Trypanosoma brucei cells over a time course of TbPH1/TbKifX2A RNAi depletion

Trypanosoma brucei cells carrying an inducible RNAi construct against two partner proteins, the X2-family kinesin TbKifX2A and the kinesin-like TbPH1, were left uninduced or given doxycycline for 3 or 5 days. The parental line without the construct served as a second control. Both targets sit on the microtubule quartet, a kinetoplastid-specific set of microtubules that wraps around the flagellar pocket, the cell's sole site of endocytosis and exocytosis.

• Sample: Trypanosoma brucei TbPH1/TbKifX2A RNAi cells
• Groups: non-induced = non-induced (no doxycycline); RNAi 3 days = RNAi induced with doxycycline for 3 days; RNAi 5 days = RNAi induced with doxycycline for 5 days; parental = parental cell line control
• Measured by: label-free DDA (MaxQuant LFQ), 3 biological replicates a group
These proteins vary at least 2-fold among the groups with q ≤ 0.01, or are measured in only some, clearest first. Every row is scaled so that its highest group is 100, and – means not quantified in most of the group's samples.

| gene | accession | name | non-induced | RNAi 3 days | RNAi 5 days | parental |
| --- | --- | --- | --- | --- | --- | --- |
| Tb927.3.2490 | Tb927.3.2490:mRNA-p1 | hypothetical protein, conserved | 100 | 3 | 3 | 89 |
| Tb927.9.15470 | Tb927.9.15470:mRNA-p1 | kinesin, putative | 100 | 8 | 7 | 89 |
| Tb927.9.9730 | Tb927.9.9730:mRNA-p1 | Flagellar pocket protein FP45 | 94 | 35 | 33 | 100 |
| Tb927.11.11750 | Tb927.11.11750.1-p1 | membrane-bound acid phosphatase, putative | 47 | 88 | 100 | 58 |
| Tb927.11.8750 | Tb927.11.8750:mRNA-p1 | hypothetical protein, conserved | 31 | 29 | 33 | 100 |
| Tb927.6.2880 | Tb927.6.2880:mRNA-p1 | kinesin, putative | 100 | 44 | 49 | 91 |
| Tb927.2.3370 | Tb927.2.3370:mRNA-p1 | UDP-Gal or UDP-GlcNAc-dependent glycosyltransferase, putative | 49 | 52 | 57 | 100 |

Two proteins fall to below a tenth of their uninduced level after induction: a putative kinesin and a conserved hypothetical protein, consistent with the two RNAi targets. The flagellar pocket protein FP45 and a second putative kinesin fall to between a third and a half, while a putative membrane-bound acid phosphatase rises about two-fold. A few rows are highest only in the parental line, which points to differences between cell lines rather than to the knockdown.